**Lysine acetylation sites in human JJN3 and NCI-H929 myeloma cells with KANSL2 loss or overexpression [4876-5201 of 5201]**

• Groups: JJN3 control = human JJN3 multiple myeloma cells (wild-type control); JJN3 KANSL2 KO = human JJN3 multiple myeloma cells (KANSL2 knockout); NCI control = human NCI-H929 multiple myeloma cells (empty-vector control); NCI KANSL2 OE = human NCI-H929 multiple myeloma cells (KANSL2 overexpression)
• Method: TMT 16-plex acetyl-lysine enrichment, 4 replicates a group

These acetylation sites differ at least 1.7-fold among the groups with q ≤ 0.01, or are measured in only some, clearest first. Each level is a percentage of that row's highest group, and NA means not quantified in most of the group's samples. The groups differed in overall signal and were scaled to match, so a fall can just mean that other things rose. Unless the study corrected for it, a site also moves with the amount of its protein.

| gene name | residue | protein id | JJN3 control | JJN3 KANSL2 KO | NCI control | NCI KANSL2 OE |
| --- | --- | --- | --- | --- | --- | --- |
| UBE2V2 | K8 | Q15819 | 70 | 100 | 50 | 51 |
| RAI14 | K936 | Q9P0K7 | 98 | 100 | 63 | 54 |
| ATAD5 | K80 | Q96QE3 | 100 | 84 | 56 | 83 |
| UBE2Z | K304 | Q9H832 | 92 | 100 | 54 | 59 |
| ARID1A | K25 | O14497 | 97 | 100 | 64 | 57 |
| PRPF40B | K148 | Q6NWY9 | 52 | 45 | 96 | 100 |
| DBT | K68 | P11182 | 94 | 100 | 69 | 57 |
| SUB1 | K38 | P53999 | 100 | 76 | 61 | 51 |
| AKAP10 | K42 | O43572 | 100 | 61 | 48 | 49 |
| CHD1L | K605 | Q86WJ1 | 67 | 56 | 89 | 100 |
| H2AX | K134 | P16104 | 53 | 64 | 100 | 71 |
| SMARCA5 | K19 | O60264 | 87 | 100 | 53 | 62 |
| IGF2BP3 | K330 | O00425 | 64 | 54 | 91 | 100 |
| RBM25 | K273 | P49756 | 100 | 97 | 44 | 57 |
| CPT2 | K431 | P23786 | 75 | 57 | 100 | 99 |
| PPP2R1A/PPP2R1B | K255 | P30153 | 80 | 51 | 100 | 91 |
| HSP90B1 | K360 | P14625 | 54 | 43 | 100 | 79 |
| MYCBP | K75 | Q99417 | 100 | 86 | 51 | 52 |
| NKAP | K112 | Q8N5F7 | 61 | 54 | 73 | 100 |
| DDX54 | K5 | Q8TDD1 | 68 | 82 | 50 | 100 |
| RPL21 | K50 | P46778 | 54 | 55 | 96 | 100 |
| UBE2V1 | K87 | Q13404 | 60 | 100 | 56 | 53 |
| MLLT3 | K278 | P42568 | 53 | 61 | 100 | 93 |
| RPL21 | K43 | P46778 | 57 | 49 | 100 | 92 |
| HNRNPU | K387 | Q00839 | 64 | 52 | 93 | 100 |
| RPL6 | K237 | Q02878 | 56 | 53 | 100 | 95 |
| UTP23 | K243 | Q9BRU9 | 100 | 94 | 56 | 62 |
| FAM136A | K89 | Q96C01 | 57 | 66 | 100 | 86 |
| MED13L | K780 | Q71F56 | 96 | 100 | 57 | 67 |
| KIF3A | K16 | Q9Y496 | 78 | 52 | 100 | 93 |
| PGK1 | K133 | P00558 | 68 | 74 | 100 | 45 |
| XRCC6 | K94 | P12956 | 68 | 57 | 100 | 87 |
| SRSF7 | K70 | Q16629 | 57 | 69 | 100 | 92 |
| MAN2C1 | K121 | Q9NTJ4 | 100 | 96 | 55 | 58 |
| HSP90AA1 | K58 | P07900 | 100 | 90 | 58 | 65 |
| SCAF8 | K999 | Q9UPN6 | 77 | 100 | 49 | 64 |
| BCKDHB | K241 | P21953 | 65 | 55 | 100 | 78 |
| SSBP1 | K122 | Q04837 | 63 | 56 | 79 | 100 |
| CAPZB | K259 | P47756 | 78 | 57 | 95 | 100 |
| DSP | K2451 | P15924 | 100 | 64 | 65 | 56 |
| ALYREF | K164 | Q86V81 | 43 | 57 | 75 | 100 |
| CHD7 | K1457 | Q9P2D1 | 88 | 100 | 51 | 67 |
| EBNA1BP2 | K157 | Q99848 | 58 | 84 | 89 | 100 |
| SMARCA4 | K1450 | P51532 | 85 | 100 | 63 | 57 |
| DENR | K22 | O43583 | 69 | 57 | 94 | 100 |
| MRPS28 | K133 | Q9Y2Q9 | 84 | 100 | 55 | 63 |
| ACSF2 | K206 | Q96CM8 | 61 | 52 | 100 | 88 |
| EIF4G1 | K1153 | Q04637 | 100 | 72 | 54 | 54 |
| PWWP2A | K363 | Q96N64 | 67 | 52 | 98 | 100 |
| TARS1 | K549 | P26639 | 55 | 55 | 100 | 90 |
| RBM39 | K111 | Q14498 | 83 | 100 | 63 | 53 |
| RTF1 | K600 | Q92541 | 57 | 63 | 78 | 100 |
| CCDC124 | K4 | Q96CT7 | 100 | 71 | 57 | 55 |
| SH3BGRL | K17 | O75368 | 100 | 96 | 67 | 56 |
| TSN | K78 | Q15631 | 44 | 51 | 77 | 100 |
| FAM185A | K307 | Q8N0U4 | 71 | 55 | 99 | 100 |
| KMT5B | K292 | Q4FZB7 | 57 | 75 | 96 | 100 |
| ARID1B/ARID1A | K1212 | Q8NFD5 | 74 | 100 | 57 | 62 |
| ZNF292 | K674 | O60281 | 100 | 98 | 47 | 57 |
| NCOA6 | K913 | Q14686 | 84 | 100 | 63 | 57 |
| ENO1 | K335 | P06733 | 51 | 48 | 100 | 80 |
| HSPE1 | K8 | P61604 | 59 | 55 | 94 | 100 |
| CMC4 | K9 | P56277 | 70 | 52 | 100 | 82 |
| RBMX/RBMXL1 | K217 | P38159 | 45 | 65 | 89 | 100 |
| RRBP1 | K310 | Q9P2E9 | 65 | 100 | 68 | 56 |
| MRGBP | K200 | Q9NV56 | 100 | 69 | 57 | 58 |
| PRKCB | K38 | P05771 | 50 | 51 | 100 | 84 |
| CFAP69 | K847 | A5D8W1 | 100 | 81 | 55 | 65 |
| TCOF1 | K720 | Q13428 | 77 | 100 | 56 | 74 |
| ADSL | K402 | P30566 | 51 | 48 | 100 | 77 |
| TARS1 | K681 | P26639 | 47 | 44 | 91 | 100 |
| CLTCL1/CLTC | K450 | P53675 | 61 | 55 | 100 | 95 |
| PICALM | K324 | Q13492 | 50 | 62 | 100 | 80 |
| CDV3 | K76 | Q9UKY7 | 100 | 82 | 51 | 77 |
| RPS2 | K211 | P15880 | 61 | 56 | 99 | 100 |
| SUGP2 | K956 | Q8IX01 | 93 | 100 | 57 | 62 |
| TCF12 | K519 | Q99081 | 100 | 98 | 50 | 48 |
| PSAT1 | K362 | Q9Y617 | 57 | 56 | 100 | 67 |
| DDX24 | K172 | Q9GZR7 | 67 | 100 | 49 | 61 |
| ST13 | K63 | P50502 | 68 | 100 | 52 | 52 |
| EEF1A1P5 | K172 | Q5VTE0 | 100 | 98 | 47 | 47 |
| CDV3 | K109 | Q9UKY7 | 100 | 99 | 63 | 52 |
| GDI2 | K269 | P50395 | 57 | 57 | 100 | 89 |
| SMARCC2 | K584 | Q8TAQ2 | 95 | 100 | 56 | 65 |
| ZNF865 | K1057 | P0CJ78 | 100 | 74 | 58 | 51 |
| RPS19BP1 | K34 | Q86WX3 | 93 | 100 | 61 | 57 |
| ACSF2 | K179 | Q96CM8 | 65 | 56 | 100 | 98 |
| CEBPZ | K110 | Q03701 | 56 | 50 | 87 | 100 |
| RIF1 | K2241 | Q5UIP0 | 79 | 51 | 94 | 100 |
| KHDRBS1 | K102 | Q07666 | 100 | 87 | 57 | 94 |
| TRAP1 | K324 | Q12931 | 87 | 100 | 56 | 66 |
| SMARCAL1 | K63 | Q9NZC9 | 100 | 76 | 60 | 58 |
| CBX5 | K102 | P45973 | 57 | 68 | 100 | 99 |
| SF3B1 | K793 | O75533 | 56 | 59 | 100 | 89 |
| TLE3 | K316 | Q04726 | 73 | 100 | 54 | 60 |
| CNOT1 | K877 | A5YKK6 | 64 | 57 | 93 | 100 |
| DDX6 | K104 | P26196 | 70 | 50 | 100 | 98 |
| ACO2 | K689 | Q99798 | 59 | 56 | 100 | 88 |
| COQ8A | K310 | Q8NI60 | 54 | 54 | 84 | 100 |
| CCT5 | K232 | P48643 | 51 | 100 | 87 | 86 |
| DYNC1H1 | K2966 | Q14204 | 45 | 52 | 100 | 86 |
| BRD4 | K594 | O60885 | 100 | 52 | 59 | 59 |
| KMT5B | K2 | Q4FZB7 | 56 | 100 | 61 | 82 |
| EIF2S2 | K124 | P20042 | 50 | 59 | 98 | 100 |
| NSD2 | K959 | O96028 | 59 | 55 | 100 | 94 |
| CS | K321 | O75390 | 55 | 54 | 100 | 92 |
| H1-10 | K143 | Q92522 | 80 | 55 | 100 | 56 |
| KRR1 | K347 | Q13601 | 56 | 63 | 99 | 100 |
| STAT1 | K366 | P42224 | 69 | 53 | 100 | 100 |
| DARS2 | K133 | Q6PI48 | 78 | 56 | 84 | 100 |
| DCAF13 | K359 | Q9NV06 | 65 | 57 | 100 | 84 |
| HMCES | K89 | Q96FZ2 | 100 | 72 | 48 | 63 |
| OXR1 | K220 | Q8N573 | 88 | 100 | 72 | 55 |
| VAMP3 | K42 | Q15836 | 82 | 56 | 100 | 78 |
| HTATSF1 | K456 | O43719 | 60 | 52 | 88 | 100 |
| H3-4 | K24 | Q16695 | 100 | 100 | 56 | 59 |
| TPM3 | K252 | P06753 | 58 | 71 | 100 | 84 |
| SRPRB | K249 | Q9Y5M8 | 55 | 54 | 100 | 93 |
| VWA8 | K836 | A3KMH1 | 80 | 100 | 65 | 54 |
| PSMB7 | K237 | Q99436 | 74 | 100 | 65 | 53 |
| EP300 | K1001 | Q09472 | NA | 100 | 69 | 46 |
| IDH2 | K280 | P48735 | 47 | 56 | 100 | 70 |
| DDX23 | K251 | Q9BUQ8 | 83 | 48 | 97 | 100 |
| UBA5 | K316 | Q9GZZ9 | 50 | 58 | 100 | 86 |
| EIF4H | K245 | Q15056 | 100 | 94 | 56 | 67 |
| EHD1 | K341 | Q9H4M9 | 52 | 60 | 100 | 79 |
| RPS11 | K58 | P62280 | 50 | 50 | 96 | 100 |
| TSG101 | K9 | Q99816 | 63 | 57 | 86 | 100 |
| MKI67 | K1609 | P46013 | 50 | 62 | 94 | 100 |
| BAZ2A | K790 | Q9UIF9 | 73 | 56 | 89 | 100 |
| OXCT1 | K511 | P55809 | 100 | 88 | 57 | 54 |
| MPHOSPH10 | K662 | O00566 | 57 | 68 | 92 | 100 |
| CIC | K2238 | Q96RK0 | 87 | 100 | 59 | 47 |
| KMT2C | K2784 | Q8NEZ4 | 90 | 100 | 52 | 56 |
| PSAP | K413 | P07602 | 89 | 100 | 68 | 57 |
| PDIA6 | K241 | Q15084 | 54 | 49 | 100 | 87 |
| RPL5 | K27 | P46777 | 52 | 60 | 85 | 100 |
| APEX1 | K63 | P27695 | 49 | 54 | 100 | 72 |
| EMC2 | K255 | Q15006 | 57 | 56 | 85 | 100 |
| CTNNA1 | K120 | P35221 | 48 | 62 | 100 | 78 |
| MTDH | K125 | Q86UE4 | 55 | 60 | 100 | 91 |
| ALDOA | K330 | P04075 | 58 | 46 | 100 | 89 |
| HDGFL2 | K610 | Q7Z4V5 | 92 | 100 | 67 | 55 |
| VPS4A | K428 | Q9UN37 | 100 | 89 | 57 | 64 |
| DYNLRB1 | K9 | Q9NP97 | 79 | 100 | 49 | 61 |
| RRBP1 | K779 | Q9P2E9 | 50 | 65 | 100 | 93 |
| HSP90AA1 | K657 | P07900 | 100 | 88 | 76 | 47 |
| ANXA2 | K204 | P07355 | 45 | 51 | 100 | 97 |
| PPP1R8 | K234 | Q12972 | 100 | 81 | 54 | 70 |
| TUBB4B | K58 | P68371 | 100 | 48 | 66 | 85 |
| ZNF622 | K74 | Q969S3 | 49 | 63 | 100 | 90 |
| ACO2 | K409 | Q99798 | 53 | 46 | 100 | 82 |
| AUH | K246 | Q13825 | 55 | 62 | 100 | 93 |
| RPS9 | K93 | P46781 | 50 | 53 | 79 | 100 |
| PRDX3 | K253 | P30048 | 87 | 56 | 72 | 100 |
| UBE2L3 | K96 | P68036 | 100 | 99 | 55 | 55 |
| EYA3 | K13 | Q99504 | 55 | 100 | 47 | 55 |
| MKI67 | K1902 | P46013 | 64 | 56 | 79 | 100 |
| ALG5 | K126 | Q9Y673 | 57 | 54 | 69 | 100 |
| PNKP | K414 | Q96T60 | 65 | 52 | 100 | 76 |
| GATAD2A | K27 | Q86YP4 | 100 | 79 | 51 | 64 |
| PWP2 | K260 | Q15269 | 100 | 82 | 57 | 56 |
| DDX51 | K90 | Q8N8A6 | 90 | 100 | 53 | 57 |
| RPS27 | K16 | P42677 | 53 | 61 | 88 | 100 |
| PRRC2A | K438 | P48634 | 80 | 100 | 53 | 57 |
| SP110 | K362 | Q9HB58 | 100 | 88 | 53 | 50 |
| DUS3L | K73 | Q96G46 | 62 | 46 | 70 | 100 |
| P4HB | K444 | P07237 | 62 | 54 | 100 | 79 |
| TBCE | K473 | Q15813 | 100 | 86 | 54 | 65 |
| GLUD1 | K98 | P00367 | 51 | 57 | 100 | 74 |
| TUT1 | K137 | Q9H6E5 | 74 | 100 | 52 | 70 |
| SMARCC1 | K925 | Q92922 | 59 | 56 | 91 | 100 |
| CKAP5 | K1433 | Q14008 | 100 | 98 | 55 | 69 |
| ZC3H11A | K387 | O75152 | 95 | 53 | 86 | 100 |
| ATE1 | K202 | O95260 | 57 | 71 | 100 | 86 |
| IQCB1 | K548 | Q15051 | 100 | 70 | 57 | 70 |
| BCL9 | K51 | O00512 | 67 | 100 | 58 | 56 |
| ZNF292 | K1342 | O60281 | 100 | 74 | 71 | 52 |
| NIPSNAP1 | K193 | Q9BPW8 | 61 | 53 | 100 | 77 |
| MMAB | K51 | Q96EY8 | 100 | 52 | 82 | 70 |
| MLLT10 | K280 | P55197 | 100 | 52 | 52 | 87 |
| ZNF624 | K302 | Q9P2J8 | 75 | 100 | 52 | 55 |
| PDIA3 | K415 | P30101 | 55 | 54 | 100 | 94 |
| THNSL1 | K281 | Q8IYQ7 | 57 | 55 | 100 | 76 |
| KAT6B | K892 | Q8WYB5 | 100 | 86 | 54 | 68 |
| LACTB | K342 | P83111 | 100 | 95 | 52 | 79 |
| TCEAL3 | K3 | Q969E4 | 100 | 94 | 56 | 63 |
| KLF13 | K234 | Q9Y2Y9 | 58 | 67 | 92 | 100 |
| NOL6 | K192 | Q9H6R4 | 51 | 59 | 87 | 100 |
| SF1 | K169 | Q15637 | 52 | 73 | 100 | 90 |
| TOMM70 | K283 | O94826 | 65 | 53 | 100 | 80 |
| DDX50 | K207 | Q9BQ39 | 100 | 77 | 55 | 54 |
| HADHA | K411 | P40939 | 54 | 53 | 100 | 76 |
| GLDC | K883 | P23378 | 65 | 55 | 100 | 82 |
| ZNF22 | K18 | P17026 | 100 | 96 | 56 | 58 |
| ZCCHC11 | K182 | E9PKY2 | 100 | 67 | 58 | 54 |
| CREBZF | K184 | Q9NS37 | 93 | 100 | 67 | 53 |
| PPM1G | K166 | O15355 | 58 | 100 | 62 | 57 |
| YWHAG | K28 | P61981 | 48 | 49 | 94 | 100 |
| TCOF1 | K1414 | Q13428 | 97 | 100 | 60 | 54 |
| AK3 | K222 | Q9UIJ7 | 100 | 70 | 56 | 62 |
| NOL10 | K573 | Q9BSC4 | 55 | 60 | 100 | 93 |
| LMNB1 | K483 | P20700 | 49 | 79 | 89 | 100 |
| FBXL17 | K211 | Q9UF56 | 51 | 65 | 100 | 98 |
| BAG3 | K354 | O95817 | 71 | 100 | 55 | 57 |
| ATAD2 | K1163 | Q6PL18 | 95 | 100 | 55 | 62 |
| MT1X | K56 | P80297 | 55 | 86 | 86 | 100 |
| BAZ2A | K785 | Q9UIF9 | 56 | 67 | 99 | 100 |
| CDK5RAP3 | K492 | Q96JB5 | 55 | 71 | 100 | 94 |
| ZNF654 | K916 | Q8IZM8 | 77 | 100 | 57 | 60 |
| MYH9 | K678 | P35579 | 63 | 51 | 100 | 84 |
| FLII | K1007 | Q13045 | 100 | 95 | 53 | 50 |
| STAT1 | K410 | P42224 | 100 | 92 | 60 | 54 |
| EXOSC10 | K793 | Q01780 | 91 | 52 | 100 | 100 |
| RCC2 | K508 | Q9P258 | 56 | 58 | 99 | 100 |
| HSPE1 | K40 | P61604 | 93 | 100 | 53 | 58 |
| GPATCH8 | K456 | Q9UKJ3 | 100 | 90 | 54 | 51 |
| PHF3 | K164 | Q92576 | 78 | 100 | 55 | 68 |
| PRDX6 | K97 | P30041 | 83 | 100 | 68 | 56 |
| PDIA4 | K533 | P13667 | 68 | 58 | 100 | 89 |
| CLSPN | K544 | Q9HAW4 | 81 | 100 | 51 | 52 |
| MRPL17 | K98 | Q9NRX2 | 81 | 53 | 98 | 100 |
| ATXN2L | K645 | Q8WWM7 | 99 | 100 | 53 | 60 |
| XRCC5 | K565 | P13010 | 100 | 93 | 66 | 57 |
| CHTOP | K30 | Q9Y3Y2 | 56 | 62 | 88 | 100 |
| SMC2 | K682 | O95347 | 74 | 57 | 88 | 100 |
| TPM3/TPM4 | K119 | P06753 | 54 | 70 | 100 | 72 |
| EPN1 | K226 | Q9Y6I3 | 100 | 90 | 54 | 62 |
| CBX3 | K143 | Q13185 | 90 | 100 | 50 | 50 |
| ZC3H18 | K661 | Q86VM9 | 100 | 81 | 67 | 58 |
| SPEN | K2680 | Q96T58 | 93 | 100 | 56 | 61 |
| RPS29 | K54 | P62273 | 69 | 57 | 100 | 91 |
| PDCD5 | K105 | O14737 | 64 | 52 | 100 | 90 |
| MIER1 | K239 | Q8N108 | 100 | 75 | 50 | 57 |
| BLMH | K391 | Q13867 | 100 | 67 | 73 | 54 |
| SENP5 | K79 | Q96HI0 | 78 | 51 | 90 | 100 |
| PGM1 | K419 | P36871 | 100 | 76 | 66 | 55 |
| AARS1 | K451 | P49588 | 62 | 52 | 84 | 100 |
| TAF6 | K238 | P49848 | 100 | 95 | 61 | 57 |
| EHD4 | K378 | Q9H223 | 98 | 100 | 55 | 59 |
| HNRNPDL | K288 | O14979 | 100 | 98 | 65 | 56 |
| MT1G | K57 | P13640 | 49 | NA | 83 | 100 |
| AIMP1 | K121 | Q12904 | 57 | 51 | 100 | 76 |
| GADD45GIP1 | K145 | Q8TAE8 | 73 | 56 | 94 | 100 |
| KLC1/KLC2 | K314 | Q07866 | 50 | 62 | 100 | 89 |
| RAB1A/RAB1B | K61 | P62820 | 57 | 63 | 100 | 78 |
| BRD9 | K114 | Q9H8M2 | 100 | 65 | 63 | 54 |
| HNRNPD | K255 | Q14103 | 63 | 55 | 100 | 86 |
| REEP5 | K16 | Q00765 | 70 | 57 | 100 | 96 |
| ALDOA/ALDOC | K208 | P04075 | 100 | 78 | 60 | 51 |
| CAPZA2 | K86 | P47755 | 100 | 98 | 68 | 58 |
| NBN | K479 | O60934 | 100 | 61 | 81 | 56 |
| RPS17 | K72 | P08708 | 58 | 61 | 100 | 89 |
| ZDHHC3 | K128 | Q9NYG2 | 100 | 93 | 54 | 54 |
| AURKB | K56 | Q96GD4 | 78 | 100 | 52 | 51 |
| CANX | K458 | P27824 | 54 | 55 | 100 | 78 |
| LARP4B | K724 | Q92615 | 100 | 72 | 55 | 64 |
| HEATR6 | K919 | Q6AI08 | 82 | 100 | 57 | 63 |
| MRPS12 | K137 | O15235 | 100 | 81 | 60 | 53 |
| ZNF575 | K20 | Q86XF7 | 55 | 61 | 100 | 95 |
| CHD4 | K1844 | Q14839 | 100 | 93 | 55 | 61 |
| H1-4 | K140 | P10412 | 100 | 97 | 54 | 56 |
| RPS6 | K230 | P62753 | 56 | 95 | 100 | 83 |
| GAA | K96 | P10253 | 100 | 52 | 98 | 100 |
| CBLL1 | K54 | Q75N03 | 88 | 100 | 58 | 56 |
| LTN1 | K475 | O94822 | 86 | 57 | 86 | 100 |
| PRKDC | K117 | P78527 | 71 | 54 | 100 | 97 |
| MAML1 | K138 | Q92585 | 70 | 100 | 58 | 67 |
| NPAT | K252 | Q14207 | 71 | 57 | 86 | 100 |
| EMG1 | K9 | Q92979 | 100 | 99 | 56 | 68 |
| RBM39 | K178 | Q14498 | 64 | 54 | 100 | 89 |
| NES | K1132 | P48681 | 53 | 58 | 100 | 82 |
| OGA | K4 | O60502 | 54 | 78 | 100 | 84 |
| THRAP3 | K221 | Q9Y2W1 | 65 | 100 | 56 | 62 |
| UBE2I | K65 | P63279 | 58 | 57 | 100 | 90 |
| CDKN2AIP | K423 | Q9NXV6 | 75 | 56 | 100 | 89 |
| HADHB | K268 | P55084 | 93 | 100 | 84 | 54 |
| NCL | K610 | P19338 | 100 | 99 | 77 | 52 |
| KANSL2 | K54 | Q9H9L4 | 69 | 100 | 54 | 87 |
| UTP3 | K408 | Q9NQZ2 | 53 | 77 | 83 | 100 |
| FOXO3 | K197 | O43524 | 100 | 96 | 56 | 70 |
| EBNA1BP2 | K94 | Q99848 | 63 | 56 | 95 | 100 |
| MCRS1 | K117 | Q96EZ8 | 100 | 91 | 67 | 56 |
| RAD50 | K1068 | Q92878 | 53 | 52 | 100 | 81 |
| JCHAIN | K34 | P01591 | 67 | 53 | 100 | 80 |
| SF3B6 | K116 | Q9Y3B4 | 58 | 57 | 97 | 100 |
| BTF3L4 | K5 | Q96K17 | 58 | 57 | 100 | 93 |
| MCM4 | K770 | P33991 | 94 | 54 | 92 | 100 |
| SMC3 | K977 | Q9UQE7 | 58 | 54 | 96 | 100 |
| GPATCH1 | K119 | Q9BRR8 | 88 | 100 | 58 | 53 |
| RFX5 | K485 | P48382 | 100 | 71 | 63 | 55 |
| ACLY | K166 | P53396 | 90 | 100 | 60 | 57 |
| EIF4A1 | K146 | P60842 | 56 | 64 | 100 | 94 |
| DNAJA1 | K23 | P31689 | 100 | 84 | 53 | 64 |
| KMT2D | K1288 | O14686 | 97 | 100 | 68 | 55 |
| ATP5PD | K149 | O75947 | 54 | 60 | 100 | 87 |
| MMGT1 | K77 | Q8N4V1 | 63 | 58 | 96 | 100 |
| FUBP3 | K235 | Q96I24 | 66 | 57 | 100 | 95 |
| ZNF609 | K938 | O15014 | 93 | 100 | 59 | 56 |
| ARID3A | K452 | Q99856 | 54 | 68 | 94 | 100 |
| DOCK6 | K1871 | Q96HP0 | 100 | 55 | 83 | 72 |
| TERF2IP | K384 | Q9NYB0 | 70 | 100 | 57 | 60 |
| ELL2 | K162 | O00472 | 61 | 100 | 57 | 78 |
| HSP90AA1 | K245 | P07900 | 57 | 71 | 100 | 80 |
| TRIAP1 | K50 | O43715 | 55 | 63 | 76 | 100 |
| MATR3 | K181 | P43243 | 63 | 57 | 100 | 92 |
| PDIA6 | K66 | Q15084 | 56 | 57 | 100 | 88 |
| UTP3 | K144 | Q9NQZ2 | 98 | 100 | 57 | 63 |
| ZNF131 | K139 | P52739 | 100 | 77 | 58 | 59 |
| ADNP | K606 | Q9H2P0 | 100 | 57 | 68 | 88 |
| U2AF2 | K408 | P26368 | 56 | 58 | 73 | 100 |
| PRKDC | K335 | P78527 | 72 | 56 | 100 | 100 |
| NSF | K293 | P46459 | 100 | 95 | 67 | 57 |
| SAMD9 | K1128 | Q5K651 | 67 | 56 | 84 | 100 |
| RSL1D1 | K478 | O76021 | 91 | 100 | 71 | 57 |
| ACTN4/ACTN1 | K350 | O43707 | 55 | 75 | 100 | 80 |
| SYMPK | K1256 | Q92797 | 57 | 62 | 100 | 89 |
| ECI2 | K92 | O75521 | 66 | 57 | 100 | 88 |
| HADHA | K519 | P40939 | 57 | 76 | 100 | 88 |
| TPR | K1022 | P12270 | 69 | 57 | 100 | 83 |
| MAGED2 | K124 | Q9UNF1 | 87 | 57 | 83 | 100 |
| DHX15 | K491 | O43143 | 66 | 56 | 92 | 100 |
| BPTF | K768 | Q12830 | 100 | 95 | 57 | 88 |
| GOLGA4 | K973 | Q13439 | 69 | 100 | 61 | 58 |
| MRPL58 | K198 | Q14197 | 90 | 57 | 100 | 97 |
| MX1 | K639 | P20591 | NA | NA | 100 | 83 |